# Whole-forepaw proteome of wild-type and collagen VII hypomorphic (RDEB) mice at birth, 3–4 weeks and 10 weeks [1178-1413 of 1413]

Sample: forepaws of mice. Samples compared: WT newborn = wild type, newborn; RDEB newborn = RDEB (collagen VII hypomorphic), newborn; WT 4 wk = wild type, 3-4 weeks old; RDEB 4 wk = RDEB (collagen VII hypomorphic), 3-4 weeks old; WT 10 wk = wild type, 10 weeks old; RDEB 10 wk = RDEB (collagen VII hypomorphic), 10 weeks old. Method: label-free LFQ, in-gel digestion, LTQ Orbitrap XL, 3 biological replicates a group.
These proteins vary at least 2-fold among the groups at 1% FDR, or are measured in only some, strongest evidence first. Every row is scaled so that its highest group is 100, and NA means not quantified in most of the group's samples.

| gene | WT newborn | RDEB newborn | WT 4 wk | RDEB 4 wk | WT 10 wk | RDEB 10 wk |
| --- | --- | --- | --- | --- | --- | --- |
| Pdhx | 35 | 74 | 50 | 53 | 100 | 84 |
| Krt10 | 72 | 79 | 60 | 44 | 100 | 78 |
| Arfip1 | 79 | 41 | 91 | 100 | 37 | 46 |
| Tra2a | 100 | 70 | NA | 33 | NA | NA |
| Alcam | 75 | 100 | 39 | 55 | 46 | 38 |
| Oat | 100 | 77 | 98 | 62 | 46 | 47 |
| Caprin1 | 67 | 100 | 51 | 42 | 42 | 46 |
| Gpc1 | 44 | 73 | 42 | 100 | 47 | 55 |
| Atp6v1h | 40 | 67 | 89 | 72 | 77 | 100 |
| Gnb1 | 57 | 37 | 60 | 52 | 100 | 84 |
| Eea1 | 42 | 59 | 90 | 97 | 100 | 86 |
| Tuba4a | 43 | 62 | 53 | 41 | 100 | 71 |
| Sdr16c6 | NA | NA | 42 | 61 | 100 | 64 |
| Prkar2a | 45 | 78 | 65 | 45 | 100 | 69 |
| Eif1ax/Eif1a | 100 | 50 | 45 | 99 | 39 | 54 |
| Puf60 | 86 | 100 | 80 | 69 | 55 | 43 |
| Syne2 | 45 | 42 | 38 | 76 | 72 | 100 |
| Ak2 | 100 | 89 | 58 | 62 | 47 | 36 |
| Ptbp3 | 48 | 36 | 61 | 96 | 84 | 100 |
| Csta | 60 | 99 | 43 | 62 | 42 | 100 |
| Slk | 39 | 39 | 39 | 39 | 70 | 100 |
| Srp68 | 100 | 90 | 91 | 81 | 44 | 49 |
| Dsc2 | NA | NA | 39 | 55 | 37 | 100 |
| Stom | 38 | 63 | 72 | 100 | 47 | 100 |
| Atp5f1b | 48 | 89 | 58 | 66 | 100 | 95 |
| Nudc | 87 | 84 | 77 | 100 | 41 | 46 |
| Anp32e | 100 | 93 | 56 | 58 | 44 | 71 |
| Sgcd | 37 | 35 | 86 | 39 | 100 | 72 |
| Far1 | 45 | NA | 54 | 78 | 100 | 97 |
| Serpina12 | 69 | 62 | 100 | 39 | 95 | 48 |
| Ppp2r1b | 38 | 46 | 74 | 100 | 68 | 61 |
| Matr3 | 94 | 100 | 50 | 47 | 38 | 39 |
| Eif3m | 100 | 66 | 74 | 82 | 39 | 65 |
| Etfrf1 | NA | NA | 34 | NA | 100 | 59 |
| Lap3 | 55 | 36 | 37 | 51 | 100 | 63 |
| Cd44 | 87 | 71 | 54 | 100 | 39 | 62 |
| Lsm5 | 63 | 73 | 33 | NA | 100 | 75 |
| Ybx3 | 53 | 85 | 73 | 100 | 49 | 40 |
| Api5 | 97 | 100 | 79 | 78 | 56 | 44 |
| Lxn | 100 | 82 | 39 | 86 | 43 | 66 |
| Tpd52 | 38 | 45 | 62 | 89 | 60 | 100 |
| Sephs1 | 94 | 100 | 75 | 73 | 44 | 44 |
| Gale | 100 | 68 | 95 | 56 | 43 | 47 |
| Dsp | 65 | 47 | 64 | 61 | 100 | 99 |
| Krt78 | 100 | 89 | 40 | 44 | 81 | 83 |
| Acot13 | 45 | 50 | 37 | 53 | 100 | 77 |
| Psmd13 | 100 | 93 | 95 | 92 | 43 | 55 |
| Atp6v1f | 73 | 38 | 55 | 100 | 57 | 91 |
| Rpl5 | 52 | 38 | 100 | 39 | 85 | 68 |
| Myo1c | 48 | 44 | 88 | 77 | 100 | 100 |
| Sec62 | 58 | 64 | 42 | 84 | NA | 100 |
| Actl6a | 80 | 100 | 71 | 79 | 53 | 47 |
| Lyg1 | NA | NA | 42 | 35 | 100 | 43 |
| Osbp | 100 | 92 | 89 | 87 | 46 | 43 |
| Uqcrc1 | 54 | 60 | 69 | 48 | 100 | 76 |
| Ifi35 | NA | NA | 37 | 42 | 47 | 100 |
| Cyb5r3 | 49 | 45 | 72 | 60 | 92 | 100 |
| Unc45a | 40 | 47 | 59 | 66 | 99 | 100 |
| Hebp1 | 36 | 51 | 77 | 100 | 43 | 72 |
| Plin3 | 46 | 100 | 74 | 63 | 51 | 47 |
| Nap1l1 | 100 | 100 | 66 | 48 | 49 | 55 |
| Tcea1 | 100 | 59 | 55 | 37 | 56 | 53 |
| Comp | 71 | 94 | 56 | 49 | 100 | 52 |
| Pdpr | 38 | 52 | 57 | 93 | 97 | 100 |
| Slc25a20 | 38 | 38 | 86 | 95 | 100 | 69 |
| Arpc4 | 41 | 46 | 36 | 60 | 76 | 100 |
| Npm3 | 100 | 90 | 60 | 41 | 37 | 97 |
| Ctbp2 | 100 | 54 | 60 | 86 | 37 | 35 |
| Arpc1a | 100 | 59 | 53 | 39 | 73 | 51 |
| Atp6v1c1 | 42 | 37 | 65 | 100 | 68 | 97 |
| Numa1 | 88 | 100 | 81 | 63 | 41 | 69 |
| Apbb1ip | 38 | NA | 50 | 100 | NA | NA |
| Dusp3 | 36 | 36 | 80 | 68 | 100 | 82 |
| Ubap2l | 89 | 100 | 51 | 47 | 65 | 42 |
| Gusb | 54 | 63 | 80 | 63 | 39 | 100 |
| Tgm2 | 43 | 45 | 57 | 53 | 56 | 100 |
| Myo1e | 51 | 44 | 83 | 100 | 45 | 51 |
| Gcn1 | 100 | 79 | 75 | 78 | 44 | 48 |
| Fn1 | 100 | 82 | 46 | 60 | 41 | 73 |
| Ehd4 | 37 | 41 | 61 | 52 | 79 | 100 |
| Znf207 | 100 | 99 | 86 | 39 | 64 | 50 |
| Rpsa | 100 | 81 | 63 | 57 | 53 | 49 |
| Timm50 | 43 | 51 | 47 | 39 | 79 | 100 |
| Tppp3 | 51 | 42 | 80 | 61 | 100 | 56 |
| Atp6v1g1 | 39 | 50 | 82 | 57 | 70 | 100 |
| Hyou1 | 92 | 100 | 78 | 70 | 44 | 55 |
| Uba6 | 100 | 67 | 64 | 67 | 38 | 55 |
| Idh3b | 44 | 42 | 67 | 54 | 100 | 72 |
| Ipo5 | 89 | 100 | 47 | 52 | 42 | 50 |
| Cavin1 | 46 | 70 | 94 | 91 | 100 | 94 |
| Cul3 | 96 | 100 | 81 | 78 | 47 | 58 |
| Maob | 77 | 64 | 71 | 42 | 100 | 82 |
| Pdia3 | 100 | 98 | 91 | 83 | 47 | 62 |
| Acta1 | 39 | 69 | 52 | 39 | 100 | 69 |
| Hmbs | 73 | 100 | 74 | 49 | 38 | 46 |
| Trap1 | 43 | 78 | 71 | 66 | 100 | 100 |
| Sec63 | 76 | 86 | 85 | 100 | 39 | 62 |
| Dhrs1 | 51 | 39 | 71 | 74 | 100 | 61 |
| Dpysl3 | 60 | 65 | 100 | 62 | 56 | 45 |
| Pdha1 | 41 | 54 | 73 | 63 | 99 | 100 |
| Hsp90b1 | 86 | 100 | 77 | 70 | 44 | 57 |
| Jup | 51 | 48 | 62 | 57 | 100 | 68 |
| Nudt16l1 | 100 | 94 | 38 | 73 | 49 | 70 |
| Pitpna | 67 | 43 | 88 | 52 | 53 | 100 |
| Psma3 | 76 | 71 | 52 | 100 | 50 | 42 |
| Cct7 | 91 | 100 | 75 | 70 | 59 | 50 |
| Acat2 | 89 | 83 | 48 | 44 | 100 | 70 |
| Lmf2 | 100 | 64 | 38 | 50 | 66 | NA |
| Grhpr | 45 | 40 | 65 | 46 | 100 | 66 |
| Ccdc134 | 100 | 69 | 48 | 50 | 38 | NA |
| Bpnt1 | 100 | 43 | 68 | 38 | 63 | 99 |
| Acsf2 | 85 | 73 | 100 | 68 | 53 | 48 |
| Nono | 100 | 85 | 76 | 77 | 50 | 45 |
| Gtpbp1 | 100 | 80 | 93 | 100 | 46 | 50 |
| Palld | 76 | 71 | 72 | 74 | 100 | 43 |
| Serping1 | 40 | 48 | 67 | 75 | 100 | 91 |
| Ddb1 | 93 | 100 | 66 | 71 | 40 | 46 |
| Txnl1 | 50 | 46 | 84 | 47 | 89 | 100 |
| Tjp1 | 100 | 70 | 49 | 42 | 42 | 66 |
| Gaa | 96 | 100 | 68 | 55 | 42 | 64 |
| Rps5 | 100 | 88 | 48 | 44 | 77 | 57 |
| Ugp2 | 45 | 59 | 49 | 41 | 100 | 52 |
| Src | 100 | 68 | 74 | 81 | 46 | 48 |
| Lnpep | 65 | 97 | 71 | 100 | 40 | 78 |
| Aacs | 58 | 82 | 74 | 48 | 100 | 78 |
| Apoa4 | 39 | 43 | 59 | 69 | 55 | 100 |
| Igfbp7 | 59 | 46 | 100 | 67 | 57 | 41 |
| Rrm1 | 100 | 100 | 86 | 87 | 46 | 55 |
| Sf3a3 | 77 | 100 | 71 | 65 | 45 | 48 |
| Dab2 | 88 | 77 | 100 | 67 | 65 | 45 |
| Cct8 | 98 | 100 | 68 | 69 | 48 | 60 |
| Twf1 | 61 | 71 | 47 | 49 | 71 | 100 |
| Eif3e | 100 | 83 | 87 | 90 | 49 | 63 |
| Atp5pd | 46 | 54 | 62 | 43 | 100 | 65 |
| Arpin | 79 | 97 | 100 | 90 | 50 | 42 |
| Cav1 | 54 | 60 | 49 | 55 | 95 | 100 |
| Eif3k | 100 | 82 | 42 | 43 | 55 | 54 |
| Ranbp1 | 82 | 100 | 69 | 65 | 43 | 60 |
| Etfdh | 40 | 46 | 56 | 63 | 100 | 81 |
| Cs | 50 | 55 | 76 | 75 | 100 | 81 |
| Farsa | 69 | 100 | 88 | 60 | 50 | 48 |
| Atp1b3 | 57 | 39 | 100 | 69 | 49 | 80 |
| Pgd | 74 | 63 | 54 | 48 | 59 | 100 |
| Ndufa5 | 45 | 41 | 99 | 73 | 100 | 53 |
| Fnta | 94 | 100 | 64 | 57 | 40 | 61 |
| St13 | 100 | 95 | 77 | 83 | 49 | 57 |
| Rps9 | 100 | 71 | 50 | 91 | 55 | 66 |
| Atp2b1 | 80 | 100 | 75 | 76 | 40 | 50 |
| Abcd3 | 56 | 49 | 99 | 73 | 100 | 89 |
| Katnal2 | NA | NA | 46 | 81 | NA | 100 |
| Csrp1 | 63 | 49 | 47 | 96 | 100 | 89 |
| Nutf2 | 100 | 59 | 40 | 40 | 52 | 44 |
| Dlat | 43 | 58 | 69 | 53 | 100 | 74 |
| Shtn1 | 46 | 56 | 71 | 77 | 100 | 97 |
| Paox | 72 | 99 | 43 | NA | 100 | NA |
| Cd63 | 78 | 43 | 56 | 100 | NA | NA |
| Rbm12 | 89 | 100 | 69 | 46 | 63 | 47 |
| Ehd2 | 52 | 49 | 99 | 49 | 97 | 100 |
| Psmd14 | 44 | 61 | 86 | 50 | 100 | 94 |
| Hnrnpf | 100 | 93 | 57 | 60 | 54 | 50 |
| Vars1 | 100 | 86 | 77 | 78 | 50 | 59 |
| Chd4 | 100 | 66 | 67 | 82 | 50 | 49 |
| Glrx3 | 100 | 99 | 71 | 68 | 56 | 49 |
| Psapl1 | 100 | 85 | 58 | 48 | 54 | 49 |
| Aco2 | 46 | 59 | 63 | 55 | 100 | 87 |
| Ctsh | 69 | 72 | 49 | 70 | 41 | 100 |
| Psmb7 | 93 | 100 | 54 | 58 | 53 | 44 |
| Psmb3 | 96 | 100 | 45 | 54 | 65 | 76 |
| Uros | 90 | 100 | 55 | 43 | 50 | NA |
| Tcaf2 | 55 | 42 | 56 | 50 | 100 | 85 |
| Psmg1 | 100 | NA | 64 | 80 | 44 | 51 |
| Emc4 | NA | 93 | 43 | 100 | 93 | 96 |
| Mrc2 | 87 | 75 | 100 | 85 | 45 | 47 |
| Snrpb/Snrpn | 100 | 97 | 74 | 81 | 44 | 50 |
| Gna13 | 49 | 55 | 84 | 82 | 90 | 100 |
| Arf5 | 50 | 43 | 52 | 100 | 95 | 96 |
| Pds5b | 85 | 94 | 80 | 100 | 55 | 44 |
| Galk2 | 100 | 70 | 84 | 94 | 51 | 48 |
| Cdc37 | 89 | 100 | 87 | 77 | 57 | 42 |
| Mmut | 69 | 79 | 100 | 76 | 63 | 49 |
| Fap | 45 | 57 | 100 | 64 | NA | NA |
| Acyp1 | 89 | 71 | 59 | 47 | 100 | 95 |
| Gatd1 | 97 | 70 | 44 | 67 | 100 | 56 |
| Dld | 47 | 45 | 49 | 43 | 100 | 64 |
| Slc25a4 | 51 | 60 | 58 | 47 | 100 | 69 |
| Ethe1 | 47 | 47 | 44 | 73 | 73 | 100 |
| Psme2 | 52 | 47 | 79 | 100 | 51 | 96 |
| Mtrex | 100 | 99 | 68 | 61 | 49 | 61 |
| Gspt1 | 100 | 76 | 74 | 79 | 45 | 51 |
| Pgm2 | 49 | 65 | 69 | 74 | 100 | 100 |
| Eci1 | 44 | 51 | 100 | 64 | 70 | 69 |
| Ddah2 | 100 | 85 | 49 | 55 | 54 | 50 |
| Abcf2 | 55 | 48 | 90 | 59 | 100 | 66 |
| Cacybp | 100 | 76 | 62 | 82 | 46 | 45 |
| Acad9 | 60 | 47 | 100 | 69 | 71 | 51 |
| Stard5 | 100 | 45 | 50 | 66 | 74 | 95 |
| Sae1 | 100 | 71 | 67 | 71 | 53 | 47 |
| Hprt1 | 100 | 73 | 45 | 86 | 64 | 87 |
| Anxa11 | 59 | 46 | 63 | 71 | 100 | 76 |
| Nup133 | 100 | 61 | 90 | 93 | 53 | 46 |
| Stxbp3 | 49 | 54 | 68 | 60 | 100 | 95 |
| Septin11 | 62 | 80 | 76 | 100 | 50 | 51 |
| Ero1a | NA | 47 | 46 | 100 | 45 | 46 |
| Grcc10 | 100 | 82 | 60 | 54 | 97 | 46 |
| Itga5 | 77 | 100 | 60 | 61 | 46 | 48 |
| Chtop | 62 | 61 | 100 | 81 | 47 | 47 |
| Myh7b | NA | NA | 27 | NA | 100 | 28 |
| Vps35 | 88 | 93 | 74 | 100 | 48 | 62 |
| Arpc2 | 59 | 46 | 79 | 100 | 70 | 97 |
| Psmd5 | 58 | 100 | 56 | 47 | 52 | 51 |
| Acat1 | 100 | 82 | 97 | 77 | 82 | 50 |
| Uchl5 | 49 | 49 | 60 | 77 | 100 | 89 |
| Samm50 | 49 | 47 | 100 | 90 | 89 | 96 |
| Stag1 | 100 | 76 | 48 | 62 | 52 | 49 |
| Rbm25 | 100 | 100 | 77 | 82 | 47 | 49 |
| Ndrg1 | 49 | 62 | 63 | 100 | 72 | 84 |
| Ndufa10 | 55 | 49 | 50 | 56 | 100 | 60 |
| Cox7c | NA | NA | 47 | NA | 73 | 100 |
| Fermt2 | 100 | 75 | 99 | 72 | 64 | 48 |
| Gclc | NA | NA | NA | NA | 100 | 48 |
| Tpm3 | 49 | 55 | 78 | 89 | 69 | 100 |
| Gars1 | 100 | 94 | 85 | 98 | 49 | 67 |
| Hars1 | 100 | 78 | 49 | 51 | 64 | 68 |
| Khdrbs1 | 100 | 84 | 56 | 59 | 59 | 50 |
| Auh | 49 | 66 | 74 | 74 | 94 | 100 |
| Dnajb4 | 51 | 72 | 57 | 49 | 100 | 91 |
| Atp5mj | NA | NA | 35 | NA | 90 | 100 |
| Nol3 | 50 | 56 | 56 | 54 | 100 | NA |
| Inf2 | NA | NA | 42 | 39 | 54 | 100 |
| Adh6a | NA | NA | 91 | 42 | 100 | NA |
| Aldh5a1 | NA | NA | NA | NA | 100 | 49 |
| Epx | NA | NA | 48 | 100 | 57 | 62 |
| Ces1d | NA | NA | 51 | NA | 100 | 60 |
| Nub1 | NA | NA | 65 | NA | NA | 100 |
| Gsta3 | NA | NA | NA | NA | 100 | 61 |
| Lrrc17 | NA | NA | NA | NA | 87 | 100 |